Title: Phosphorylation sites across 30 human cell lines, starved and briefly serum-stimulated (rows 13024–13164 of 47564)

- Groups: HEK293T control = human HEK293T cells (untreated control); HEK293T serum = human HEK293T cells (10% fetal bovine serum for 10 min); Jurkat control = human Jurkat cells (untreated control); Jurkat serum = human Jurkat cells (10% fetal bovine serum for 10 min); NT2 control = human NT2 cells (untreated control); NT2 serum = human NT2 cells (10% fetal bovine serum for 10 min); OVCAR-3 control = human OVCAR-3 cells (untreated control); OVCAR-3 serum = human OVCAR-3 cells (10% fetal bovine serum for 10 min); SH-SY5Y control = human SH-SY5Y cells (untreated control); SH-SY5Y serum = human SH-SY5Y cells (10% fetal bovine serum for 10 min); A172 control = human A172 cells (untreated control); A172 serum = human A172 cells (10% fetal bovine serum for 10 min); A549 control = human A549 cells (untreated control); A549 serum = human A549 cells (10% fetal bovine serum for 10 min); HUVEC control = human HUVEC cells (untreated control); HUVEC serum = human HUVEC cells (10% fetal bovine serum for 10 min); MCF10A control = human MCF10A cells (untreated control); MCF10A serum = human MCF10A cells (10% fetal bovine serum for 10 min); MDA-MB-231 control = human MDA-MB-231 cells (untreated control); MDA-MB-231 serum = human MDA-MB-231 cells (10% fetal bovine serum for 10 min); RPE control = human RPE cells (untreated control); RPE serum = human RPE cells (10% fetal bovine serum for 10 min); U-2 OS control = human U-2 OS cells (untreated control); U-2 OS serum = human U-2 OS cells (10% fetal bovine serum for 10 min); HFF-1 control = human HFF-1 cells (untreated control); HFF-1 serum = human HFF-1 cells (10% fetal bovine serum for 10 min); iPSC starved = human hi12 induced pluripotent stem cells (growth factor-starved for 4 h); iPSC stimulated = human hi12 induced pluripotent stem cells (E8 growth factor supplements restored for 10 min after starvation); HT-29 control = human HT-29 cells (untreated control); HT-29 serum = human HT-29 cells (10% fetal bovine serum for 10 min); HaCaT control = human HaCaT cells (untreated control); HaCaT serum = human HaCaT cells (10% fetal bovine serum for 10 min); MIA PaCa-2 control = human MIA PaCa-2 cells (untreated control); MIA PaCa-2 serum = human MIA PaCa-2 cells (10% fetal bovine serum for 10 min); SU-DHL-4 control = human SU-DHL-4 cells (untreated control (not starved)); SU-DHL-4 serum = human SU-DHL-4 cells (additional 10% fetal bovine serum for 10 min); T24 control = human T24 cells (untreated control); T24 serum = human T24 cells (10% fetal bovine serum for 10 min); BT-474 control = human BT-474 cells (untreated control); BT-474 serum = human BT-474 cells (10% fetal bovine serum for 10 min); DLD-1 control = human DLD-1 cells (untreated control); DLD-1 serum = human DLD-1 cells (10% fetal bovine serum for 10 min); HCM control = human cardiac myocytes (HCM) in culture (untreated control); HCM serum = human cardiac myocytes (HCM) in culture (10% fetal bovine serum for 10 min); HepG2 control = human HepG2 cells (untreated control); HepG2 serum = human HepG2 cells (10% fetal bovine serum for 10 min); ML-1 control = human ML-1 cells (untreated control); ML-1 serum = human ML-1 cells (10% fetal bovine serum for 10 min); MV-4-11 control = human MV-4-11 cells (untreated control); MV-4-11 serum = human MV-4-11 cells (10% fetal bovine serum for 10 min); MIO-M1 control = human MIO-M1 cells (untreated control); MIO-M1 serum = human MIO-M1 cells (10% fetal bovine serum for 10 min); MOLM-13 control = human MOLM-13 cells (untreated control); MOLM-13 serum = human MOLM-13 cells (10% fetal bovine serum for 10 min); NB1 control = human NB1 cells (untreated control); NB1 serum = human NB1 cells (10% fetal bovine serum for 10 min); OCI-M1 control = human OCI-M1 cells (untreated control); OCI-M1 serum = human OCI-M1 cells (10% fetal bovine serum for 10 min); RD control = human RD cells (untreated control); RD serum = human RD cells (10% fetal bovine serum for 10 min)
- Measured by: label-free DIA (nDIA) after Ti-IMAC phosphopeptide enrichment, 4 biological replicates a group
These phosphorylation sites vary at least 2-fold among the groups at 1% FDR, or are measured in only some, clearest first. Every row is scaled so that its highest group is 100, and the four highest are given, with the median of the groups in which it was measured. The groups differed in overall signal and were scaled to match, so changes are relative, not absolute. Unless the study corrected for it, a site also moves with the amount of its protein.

Gene name,Site,Accession,Description,Levels
MIS18BP1,S1042,Q6P0N0,Mis18-binding protein 1,"MOLM-13 control (100), MOLM-13 serum (95), MV-4-11 serum (85), MV-4-11 control (77), median of 32 (15)"
TAF9B,T174,Q9HBM6,Transcription initiation factor TFIID subunit 9B,"BT-474 serum (100), HEK293T control (96), HEK293T serum (94), BT-474 control (87), median of 44 (25)"
CRACDL,S910,Q6NV74,CRACD-like protein,"BT-474 control (100), BT-474 serum (36), MCF10A serum (34), ML-1 control (27), median of 18 (6)"
LIMA1,S374,Q9UHB6,LIM domain and actin-binding protein 1,"T24 control (100), HaCaT control (80), MIA PaCa-2 control (71), MIA PaCa-2 serum (65), median of 60 (14)"
SNTB2,S258,Q13425,Beta-2-syntrophin,"HUVEC serum (100), MIO-M1 serum (97), HUVEC control (85), HFF-1 control (82), median of 34 (13)"
ZNF397,S142,Q8NF99,Zinc finger protein 397,"iPSC stimulated (100), iPSC starved (78), MV-4-11 serum (76), BT-474 serum (73), median of 60 (13)"
MAP7,T243,Q14244,Ensconsin,"DLD-1 control (100), BT-474 control (60), DLD-1 serum (48), iPSC starved (47), median of 14 (14)"
AFDN,S216,P55196,Afadin,"HepG2 control (100), HepG2 serum (96), iPSC stimulated (89), iPSC starved (77), median of 52 (31)"
BRAF,S605,P15056,Serine/threonine-protein kinase B-raf,"DLD-1 serum (100), SU-DHL-4 serum (96), SU-DHL-4 control (88), BT-474 serum (85), median of 50 (22)"
PPP4R2,S226,Q9NY27,Serine/threonine-protein phosphatase 4 regulatory subunit 2,"NT2 control (100), NT2 serum (89), iPSC starved (83), Jurkat serum (78), median of 60 (39)"
MCM7,S365,P33993,DNA replication licensing factor MCM7,"MOLM-13 control (100), MOLM-13 serum (99), iPSC starved (95), OCI-M1 serum (91), median of 58 (31)"
CDH1,Y797,P12830,Cadherin-1,"DLD-1 serum (100), DLD-1 control (76), BT-474 control (59), BT-474 serum (54), median of 10 (27)"
TICRR,S1057,Q7Z2Z1,Treslin,"HT-29 control (100), Jurkat control (96), HT-29 serum (88), HaCaT serum (76), median of 50 (19)"
IFITM3,Y20,Q01628,Interferon-induced transmembrane protein 3,"HFF-1 serum (100), HFF-1 control (97), HCM control (85), HCM serum (82), median of 42 (13)"
H4C1,T81,P62805,Histone H4,"OVCAR-3 serum (100), OVCAR-3 control (55), A549 serum (36), A549 control (33), median of 60 (10)"
COPS3,S423,Q9UNS2,COP9 signalosome complex subunit 3,"SH-SY5Y control (100), OVCAR-3 control (94), OVCAR-3 serum (93), HEK293T control (92), median of 42 (14)"
SENP1,T102,Q9P0U3,Sentrin-specific protease 1,"SU-DHL-4 control (100), SU-DHL-4 serum (92), SH-SY5Y control (88), NT2 control (60), median of 28 (22)"
GPRIN1,S341,Q7Z2K8,G protein-regulated inducer of neurite outgrowth 1,"SH-SY5Y control (100), SH-SY5Y serum (90), NB1 control (72), NB1 serum (51), median of 24 (4)"
RPS4X,S223,P62701,"Small ribosomal subunit protein eS4, X isoform","SU-DHL-4 control (100), iPSC stimulated (83), iPSC starved (78), SU-DHL-4 serum (78), median of 60 (15)"
SMTN,S357,P53814,Smoothelin,"HFF-1 control (100), T24 control (93), MDA-MB-231 control (77), MDA-MB-231 serum (67), median of 52 (9)"
DENND4C,S996,Q5VZ89,DENN domain-containing protein 4C,"RPE control (100), HT-29 control (80), NB1 control (63), HUVEC serum (59), median of 36 (17)"
PARP1,S41,P09874,Poly [ADP-ribose] polymerase 1,"OCI-M1 control (100), OCI-M1 serum (89), MV-4-11 serum (59), SU-DHL-4 control (53), median of 48 (11)"
FBXL20,S421,Q96IG2,F-box/LRR-repeat protein 20,"BT-474 serum (100), BT-474 control (92), MV-4-11 serum (69), MV-4-11 control (68), median of 60 (9)"
PLEKHO2,T224,Q8TD55,Pleckstrin homology domain-containing family O member 2,"HFF-1 control (100), HFF-1 serum (56), A172 control (27), A172 serum (21), median of 12 (9)"
KANSL1,S820,Q7Z3B3,KAT8 regulatory NSL complex subunit 1,"MV-4-11 serum (100), MV-4-11 control (85), NB1 serum (83), DLD-1 serum (81), median of 60 (11)"
COX17,S7,Q14061,Cytochrome c oxidase copper chaperone,"OVCAR-3 control (100), OVCAR-3 serum (88), Jurkat control (56), Jurkat serum (50), median of 46 (15)"
DENND1B,S596,Q6P3S1,DENN domain-containing protein 1B,"A172 serum (100), RPE control (96), Jurkat serum (87), MCF10A control (86), median of 48 (17)"
ATXN1,S88,P54253,Ataxin-1,"RPE control (100), RPE serum (75), HFF-1 control (59), HFF-1 serum (56), median of 40 (11)"
ZFHX2,S408,Q9C0A1,Zinc finger homeobox protein 2,"iPSC stimulated (100), iPSC starved (89), SH-SY5Y serum (35), SH-SY5Y control (25), median of 20 (7)"
PDZD2,S2341,O15018,PDZ domain-containing protein 2,"MCF10A control (100), MCF10A serum (88), NB1 serum (50), NB1 control (42), median of 24 (8)"
ANKRD11,S73,Q6UB99,Ankyrin repeat domain-containing protein 11,"SH-SY5Y control (100), SH-SY5Y serum (82), NT2 control (74), Jurkat serum (74), median of 56 (30)"
TAF3,T433,Q5VWG9,Transcription initiation factor TFIID subunit 3,"SU-DHL-4 control (100), SU-DHL-4 serum (93), OCI-M1 control (24), MOLM-13 control (22), median of 34 (9)"
PDAP1,S178,Q13442,28 kDa heat- and acid-stable phosphoprotein,"MIO-M1 serum (100), HCM serum (99), HFF-1 serum (87), HCM control (84), median of 60 (15)"
ADARB1,T740,P78563,Double-stranded RNA-specific editase 1,"OCI-M1 control (100), OCI-M1 serum (87), A172 serum (47), A172 control (47), median of 34 (10)"
UBAP2L,S439,Q14157,Ubiquitin-associated protein 2-like,"OCI-M1 serum (100), NB1 control (89), OCI-M1 control (88), NB1 serum (55), median of 46 (11)"
AVEN,S273,Q9NQS1,Cell death regulator Aven,"RPE serum (100), RPE control (80), HUVEC serum (77), A549 control (74), median of 36 (39)"
GTSE1,S262,Q9NYZ3,G2 and S phase-expressed protein 1,"Jurkat control (100), SU-DHL-4 serum (73), SU-DHL-4 control (64), T24 control (57), median of 48 (21)"
STK26,T178,Q9P289,Serine/threonine-protein kinase 26,"MCF10A serum (100), MCF10A control (99), HepG2 serum (85), DLD-1 control (79), median of 58 (30)"
CEBPZ,T951,Q03701,CCAAT/enhancer-binding protein zeta,"DLD-1 serum (100), HCM serum (66), A549 serum (45), MCF10A serum (36), median of 18 (2)"
CHERP,S695,Q8IWX8,Calcium homeostasis endoplasmic reticulum protein,"MDA-MB-231 serum (100), A172 serum (94), MDA-MB-231 control (91), A172 control (88), median of 60 (19)"
TUT4,S841,Q5TAX3,Terminal uridylyltransferase 4,"Jurkat serum (100), RD control (95), OVCAR-3 control (44), RD serum (44), median of 32 (21)"
ZNF536,S1141,O15090,Zinc finger protein 536,"SH-SY5Y serum (100), SH-SY5Y control (89), NB1 serum (78), NB1 control (74), median of 10 (33)"
HIVEP2,S771,P31629,Transcription factor HIVEP2,"RD serum (100), RD control (95), HCM control (60), DLD-1 control (54), median of 24 (16)"
PLAGL1,S341,Q9UM63,Zinc finger protein PLAGL1,"OCI-M1 control (100), HEK293T serum (99), HEK293T control (96), OCI-M1 serum (90), median of 38 (25)"
TRA2B,S264,P62995,Transformer-2 protein homolog beta,"HEK293T control (100), Jurkat control (79), Jurkat serum (50), NT2 control (43), median of 60 (12)"
PHF23,S400,Q9BUL5,PHD finger protein 23,"T24 serum (100), OCI-M1 serum (79), OCI-M1 control (67), T24 control (33), median of 20 (2)"
RBMX,S124,P38159,"RNA-binding motif protein, X chromosome","SH-SY5Y control (100), MIO-M1 control (83), NB1 control (67), U-2 OS control (65), median of 60 (21)"
FKBP15,S295,Q5T1M5,FK506-binding protein 15,"HT-29 control (100), NT2 control (58), NT2 serum (55), OCI-M1 serum (34), median of 24 (16)"
CTNND1,S47,O60716,Catenin delta-1,"HUVEC control (100), HUVEC serum (84), RPE serum (75), RPE control (70), median of 50 (15)"
ADD3,S423,Q9UEY8,Gamma-adducin,"HFF-1 serum (100), iPSC stimulated (62), HCM serum (57), RPE serum (52), median of 60 (14)"
PIP4P1,S162,Q86T03,"Type 1 phosphatidylinositol 4,5-bisphosphate 4-phosphatase","NB1 serum (100), NB1 control (85), ML-1 serum (83), MCF10A serum (54), median of 60 (13)"
RIN2,S322,Q8WYP3,Ras and Rab interactor 2,"T24 control (100), HUVEC control (75), HUVEC serum (52), T24 serum (28), median of 26 (2)"
MAP4,S793,P27816,Microtubule-associated protein 4,"MIO-M1 control (100), A172 control (61), ML-1 serum (58), HFF-1 control (54), median of 44 (19)"
ENSA,S43,O43768,Alpha-endosulfine,"OVCAR-3 control (100), HEK293T serum (92), ML-1 serum (86), NB1 serum (66), median of 60 (13)"
MAP1B,T1949,P46821,Microtubule-associated protein 1B,"A172 serum (100), A172 control (85), HFF-1 control (84), HFF-1 serum (76), median of 38 (33)"
KDM3B,T1307,Q7LBC6,Lysine-specific demethylase 3B,"MV-4-11 serum (100), MV-4-11 control (67), MCF10A serum (54), MOLM-13 control (33), median of 28 (12)"
TBC1D1,T652,Q86TI0,TBC1 domain family member 1,"OVCAR-3 control (100), U-2 OS control (93), Jurkat control (92), SU-DHL-4 control (81), median of 46 (15)"
TRIO,S2508,O75962,Triple functional domain protein,"HFF-1 control (100), A172 control (93), NB1 control (70), A172 serum (51), median of 46 (11)"
CENPT,S343,Q96BT3,Centromere protein T,"NT2 serum (100), OCI-M1 serum (63), Jurkat serum (62), OCI-M1 control (60), median of 50 (29)"
CCDC61,S336,Q9Y6R9,Centrosomal protein CCDC61,"MOLM-13 control (100), MV-4-11 control (96), MOLM-13 serum (80), MV-4-11 serum (73), median of 58 (16)"
TXNL1,S113,O43396,Thioredoxin-like protein 1,"Jurkat serum (100), Jurkat control (86), MIA PaCa-2 control (85), MIA PaCa-2 serum (74), median of 48 (20)"
SURF6,T184,O75683,Surfeit locus protein 6,"OCI-M1 control (100), OCI-M1 serum (94), Jurkat serum (22), OVCAR-3 serum (20), median of 24 (7)"
TNRC6C,T987,Q9HCJ0,Trinucleotide repeat-containing gene 6C protein,"NB1 serum (100), NB1 control (65), BT-474 control (19), BT-474 serum (18), median of 50 (5)"
SUPT5H,S686,O00267,Transcription elongation factor SPT5,"MCF10A control (100), MCF10A serum (69), A172 control (27), A172 serum (25), median of 28 (10)"
KIF15,T399,Q9NS87,Kinesin-like protein KIF15,"Jurkat serum (100), Jurkat control (99), OCI-M1 control (85), MDA-MB-231 control (45), median of 44 (19)"
SEC16A,S201,O15027,Protein transport protein Sec16A,"HFF-1 serum (100), BT-474 serum (86), HaCaT serum (84), Jurkat control (80), median of 60 (30)"
VSIR,S248,Q9H7M9,V-type immunoglobulin domain-containing suppressor of T-cell activation,"HFF-1 serum (100), OCI-M1 control (76), HaCaT serum (68), HaCaT control (65), median of 36 (16)"
UIMC1,S330,Q96RL1,BRCA1-A complex subunit RAP80,"HepG2 serum (100), HepG2 control (94), SU-DHL-4 control (89), ML-1 serum (87), median of 60 (27)"
CDK12,S301,Q9NYV4,Cyclin-dependent kinase 12,"NT2 control (100), T24 serum (90), MIA PaCa-2 control (79), HaCaT control (76), median of 32 (25)"
BLTP3B,S935,A0JNW5,Bridge-like lipid transfer protein family member 3B,"HT-29 control (100), MIO-M1 serum (98), HCM control (96), MDA-MB-231 serum (87), median of 58 (24)"
CDC42EP2,T40,O14613,Cdc42 effector protein 2,"HFF-1 serum (100), HFF-1 control (55), HUVEC serum (41), HUVEC control (39), median of 10 (11)"
SLC4A7,T557,Q9Y6M7,Sodium bicarbonate cotransporter 3,"OVCAR-3 control (100), OVCAR-3 serum (94), DLD-1 control (81), DLD-1 serum (57), median of 40 (16)"
TSHZ3,T765,Q63HK5,Teashirt homolog 3,"HCM serum (100), ML-1 serum (56), HFF-1 serum (41), RD serum (41), median of 16 (8)"
DPF2,S118,Q92785,Zinc finger protein ubi-d4,"SU-DHL-4 control (100), SU-DHL-4 serum (100), NT2 serum (79), U-2 OS serum (72), median of 56 (12)"
LAS1L,S617,Q9Y4W2,Ribosomal biogenesis protein LAS1L,"OCI-M1 serum (100), OCI-M1 control (95), SU-DHL-4 serum (93), MIA PaCa-2 control (83), median of 60 (21)"
MARK2,S390,Q7KZI7,Serine/threonine-protein kinase MARK2,"SH-SY5Y control (100), SH-SY5Y serum (87), BT-474 control (81), NB1 control (70), median of 60 (15)"
FAM171A1,S360,Q5VUB5,Protein FAM171A1,"HepG2 control (100), HepG2 serum (91), RPE control (62), HUVEC serum (50), median of 42 (12)"
ARAP1,S729,Q96P48,"Arf-GAP with Rho-GAP domain, ANK repeat and PH domain-containing protein 1","HCM control (100), HaCaT serum (90), MV-4-11 control (87), OCI-M1 serum (75), median of 12 (46)"
FTSJ1,T279,Q9UET6,tRNA (cytidine(32)/guanosine(34)-2'-O)-methyltransferase,"HEK293T control (100), HEK293T serum (86), MIO-M1 control (2), SH-SY5Y control (2), median of 20 (<1)"
CHTF18,S64,Q8WVB6,Chromosome transmission fidelity protein 18 homolog,"HEK293T control (100), HEK293T serum (90), HaCaT control (81), Jurkat control (79), median of 60 (45)"
TYK2,S350,P29597,Non-receptor tyrosine-protein kinase TYK2,"HFF-1 control (100), ML-1 control (92), MDA-MB-231 control (89), ML-1 serum (81), median of 30 (17)"
AGPS,T82,O00116,"Alkyldihydroxyacetonephosphate synthase, peroxisomal","RD control (100), MIO-M1 serum (89), RD serum (88), SH-SY5Y serum (75), median of 42 (12)"
PI4K2A,S9,Q9BTU6,Phosphatidylinositol 4-kinase type 2-alpha,"HCM serum (100), A172 serum (77), RPE serum (69), MCF10A serum (66), median of 56 (19)"
PLEC,S4386,Q15149,Plectin,"HFF-1 serum (100), HFF-1 control (60), MCF10A control (58), MCF10A serum (46), median of 60 (10)"
ANP32E,S77,Q9BTT0,Acidic leucine-rich nuclear phosphoprotein 32 family member E,"NT2 serum (100), NB1 control (95), SH-SY5Y serum (85), SU-DHL-4 serum (81), median of 44 (21)"
IKZF1,S361,Q13422,DNA-binding protein Ikaros,"SU-DHL-4 serum (100), SU-DHL-4 control (74), MV-4-11 serum (27), MV-4-11 control (24), median of 10 (15)"
PDE4A,S13,P27815,"3',5'-cyclic-AMP phosphodiesterase 4A","HEK293T control (100), OCI-M1 control (84), HEK293T serum (63), ML-1 control (58), median of 22 (17)"
CERT1,S150,Q9Y5P4,Ceramide transfer protein,"Jurkat control (100), SU-DHL-4 control (96), SU-DHL-4 serum (77), Jurkat serum (72), median of 30 (15)"
MYO18A,S234,Q92614,Unconventional myosin-XVIIIa,"HepG2 serum (100), HepG2 control (100), MIO-M1 control (78), MIA PaCa-2 serum (76), median of 42 (29)"
CHD3,S1601,Q12873,Chromodomain-helicase-DNA-binding protein 3,"SU-DHL-4 serum (100), A172 serum (95), A172 control (90), A549 control (89), median of 60 (41)"
CTTNBP2NL,S484,Q9P2B4,CTTNBP2 N-terminal-like protein,"HUVEC serum (100), RD control (75), RD serum (74), HUVEC control (63), median of 42 (18)"
BRIP1,T113,Q9BX63,Fanconi anemia group J protein,"SH-SY5Y control (100), SH-SY5Y serum (96), HEK293T serum (52), HEK293T control (41), median of 50 (14)"
BLTP1,S4369,Q2LD37,Bridge-like lipid transfer protein family member 1,"HT-29 serum (100), HT-29 control (83), T24 serum (65), OVCAR-3 serum (46), median of 34 (9)"
CLSPN,S808 and/or S810,Q9HAW4,Claspin,"Jurkat serum (100), SH-SY5Y serum (92), SH-SY5Y control (92), Jurkat control (90), median of 54 (28)"
CHD9,S2026,Q3L8U1,Chromodomain-helicase-DNA-binding protein 9,"SU-DHL-4 control (100), NB1 control (80), SU-DHL-4 serum (74), NB1 serum (67), median of 60 (15)"
USP6NL,S396,Q92738,USP6 N-terminal-like protein,"RPE control (100), A549 control (92), HepG2 control (88), SH-SY5Y control (84), median of 56 (26)"
TNS1,S1096,Q9HBL0,Tensin-1,"HCM control (100), HCM serum (69), RPE control (54), MDA-MB-231 control (43), median of 28 (8)"
MAP2K2,S226,P36507,Dual specificity mitogen-activated protein kinase kinase 2,"RD serum (100), HepG2 serum (93), RD control (79), HT-29 serum (69), median of 60 (17)"
SSBP3,S347,Q9BWW4,Single-stranded DNA-binding protein 3,"NT2 control (100), SH-SY5Y control (87), SH-SY5Y serum (75), NT2 serum (74), median of 60 (15)"
SFMBT1,S767,Q9UHJ3,Scm-like with four MBT domains protein 1,"OVCAR-3 control (100), HEK293T serum (81), HEK293T control (79), Jurkat serum (59), median of 48 (21)"
GAREM1,S700,Q9H706,GRB2-associated and regulator of MAPK protein 1,"SH-SY5Y control (100), SH-SY5Y serum (97), iPSC starved (20), MIA PaCa-2 serum (19), median of 30 (9)"
ARHGEF40,S226,Q8TER5,Rho guanine nucleotide exchange factor 40,"U-2 OS serum (100), U-2 OS control (74), MDA-MB-231 serum (35), iPSC stimulated (34), median of 34 (5)"
ZNF205,S94,O95201,Transcriptional repressor RHIT,"ML-1 serum (100), HaCaT serum (56), RPE serum (51), iPSC stimulated (46), median of 56 (13)"
GPR153,S396,Q6NV75,Probable G-protein coupled receptor 153,"MCF10A serum (100), MCF10A control (62), HFF-1 serum (20), HFF-1 control (16), median of 16 (6)"
JMJD1C,T505,Q15652,Probable JmjC domain-containing histone demethylation protein 2C,"MOLM-13 control (100), RD serum (74), RD control (66), MV-4-11 control (59), median of 58 (8)"
RIPOR3,S24,Q96MK2,RIPOR family member 3,"HFF-1 serum (100), T24 control (74), T24 serum (66), HFF-1 control (59), median of 22 (7)"
AKT2,S126,P31751,RAC-beta serine/threonine-protein kinase,"OVCAR-3 control (100), OVCAR-3 serum (91), MV-4-11 serum (28), MV-4-11 control (27), median of 60 (10)"
BRSK2,S423,Q8IWQ3,Serine/threonine-protein kinase BRSK2,"NT2 control (100), A172 control (87), NT2 serum (84), A172 serum (70), median of 26 (29)"
RBL1,S988,P28749,Retinoblastoma-like protein 1,"MOLM-13 serum (100), MDA-MB-231 serum (100), MOLM-13 control (95), MDA-MB-231 control (88), median of 58 (25)"
SHROOM3,T1205,Q8TF72,Protein Shroom3,"BT-474 control (100), BT-474 serum (83), DLD-1 control (58), DLD-1 serum (33), median of 30 (7)"
BCAR3,S83,O75815,Breast cancer anti-estrogen resistance protein 3,"MDA-MB-231 serum (100), MDA-MB-231 control (97), MIA PaCa-2 serum (93), T24 serum (83), median of 44 (20)"
MAP1A,S2427,P78559,Microtubule-associated protein 1A,"RD serum (100), RD control (100), Jurkat control (77), Jurkat serum (69), median of 26 (34)"
TCOF1,S674,Q13428,Treacle protein,"HaCaT control (100), SU-DHL-4 serum (95), MIA PaCa-2 control (87), SU-DHL-4 control (85), median of 50 (26)"
SLC2A6,S23,Q9UGQ3,"Solute carrier family 2, facilitated glucose transporter member 6","HCM serum (100), SU-DHL-4 serum (55), HCM control (52), MDA-MB-231 serum (42), median of 36 (13)"
KATNIP,S777,O60303,Katanin-interacting protein,"A549 control (100), BT-474 control (92), A549 serum (89), BT-474 serum (82), median of 60 (20)"
PLPP7,S62,Q8NBV4,Inactive phospholipid phosphatase 7,"HFF-1 control (100), HCM control (75), HFF-1 serum (68), MIO-M1 serum (67), median of 28 (14)"
KIF18B,T711,Q86Y91,Kinesin-like protein KIF18B,"MIO-M1 serum (100), OVCAR-3 control (97), RD serum (95), OVCAR-3 serum (83), median of 48 (18)"
PTPN14,S594,Q15678,Tyrosine-protein phosphatase non-receptor type 14,"A172 serum (100), A172 control (99), MCF10A control (73), MCF10A serum (62), median of 50 (18)"
PEBP1,T42,P30086,Phosphatidylethanolamine-binding protein 1,"NB1 serum (100), NB1 control (100), iPSC starved (88), iPSC stimulated (87), median of 48 (30)"
TNS1,S826,Q9HBL0,Tensin-1,"RPE control (100), RPE serum (99), HFF-1 serum (72), HUVEC serum (50), median of 32 (7)"
SYMPK,S1175,Q92797,Symplekin,"U-2 OS serum (100), MIA PaCa-2 serum (74), U-2 OS control (69), BT-474 serum (67), median of 58 (46)"
WDR62,S1249,O43379,WD repeat-containing protein 62,"MDA-MB-231 control (100), MDA-MB-231 serum (100), A172 control (98), A549 control (88), median of 34 (39)"
RAI1,S560,Q7Z5J4,Retinoic acid-induced protein 1,"BT-474 serum (100), BT-474 control (97), NB1 control (66), MCF10A control (64), median of 34 (29)"
LUC7L2,S347,Q9Y383,Putative RNA-binding protein Luc7-like 2,"RD control (100), RD serum (96), MIO-M1 serum (93), MV-4-11 control (91), median of 58 (38)"
UCHL3,S130,P15374,Ubiquitin carboxyl-terminal hydrolase isozyme L3,"MDA-MB-231 serum (100), MDA-MB-231 control (96), DLD-1 serum (72), iPSC stimulated (68), median of 60 (34)"
SIPA1,S10,Q96FS4,Signal-induced proliferation-associated protein 1,"HEK293T control (100), MV-4-11 control (93), MV-4-11 serum (87), U-2 OS control (74), median of 20 (18)"
SSH1,S1042,Q8WYL5,Protein phosphatase Slingshot homolog 1,"HCM serum (100), HFF-1 serum (95), RPE serum (55), T24 serum (30), median of 34 (6)"
PHLPP1,S313,O60346,PH domain leucine-rich repeat-containing protein phosphatase 1,"iPSC starved (100), A549 control (69), A549 serum (61), iPSC stimulated (60), median of 34 (9)"
MAPK13,S350,O15264,Mitogen-activated protein kinase 13,"DLD-1 control (100), HaCaT control (92), HT-29 control (91), DLD-1 serum (89), median of 22 (11)"
STRN3,T171,Q13033,Striatin-3,"HepG2 control (100), HepG2 serum (82), HFF-1 serum (53), HCM serum (46), median of 60 (19)"
AKR7A2,S255,O43488,Aflatoxin B1 aldehyde reductase member 2,"MV-4-11 serum (100), MV-4-11 control (88), MOLM-13 serum (53), SU-DHL-4 serum (51), median of 58 (17)"
EIF4B,S283,P23588,Eukaryotic translation initiation factor 4B,"OVCAR-3 control (100), ML-1 serum (87), ML-1 control (86), OVCAR-3 serum (66), median of 40 (11)"
PLXNB2,S1570,O15031,Plexin-B2,"SU-DHL-4 serum (100), SU-DHL-4 control (79), BT-474 control (72), BT-474 serum (70), median of 52 (19)"
SNX27,S62,Q96L92,Sorting nexin-27,"HEK293T control (100), T24 control (54), HEK293T serum (48), HaCaT serum (41), median of 24 (16)"
ELF2,S424,Q15723,ETS-related transcription factor Elf-2,"SH-SY5Y control (100), DLD-1 serum (99), SH-SY5Y serum (91), HepG2 serum (88), median of 56 (43)"
DDX59,S37,Q5T1V6,Probable ATP-dependent RNA helicase DDX59,"A549 serum (100), NB1 serum (75), SH-SY5Y serum (73), A549 control (41), median of 44 (6)"
TNKS1BP1,S592,Q9C0C2,182 kDa tankyrase-1-binding protein,"MCF10A serum (100), MCF10A control (80), HUVEC serum (51), HaCaT control (46), median of 30 (10)"
ATP11B,S1154,Q9Y2G3,Phospholipid-transporting ATPase IF,"SU-DHL-4 serum (100), Jurkat control (91), Jurkat serum (84), SU-DHL-4 control (57), median of 60 (14)"
DENND5B,S691,Q6ZUT9,DENN domain-containing protein 5B,"MIA PaCa-2 serum (100), ML-1 control (85), ML-1 serum (77), MIA PaCa-2 control (61), median of 34 (19)"
MCRS1,T103,Q96EZ8,Microspherule protein 1,"SH-SY5Y serum (100), MV-4-11 serum (100), MV-4-11 control (96), Jurkat serum (87), median of 50 (29)"
RIC1,T996,Q4ADV7,Guanine nucleotide exchange factor subunit RIC1,"OCI-M1 serum (100), OCI-M1 control (69), iPSC stimulated (68), A172 serum (55), median of 16 (25)"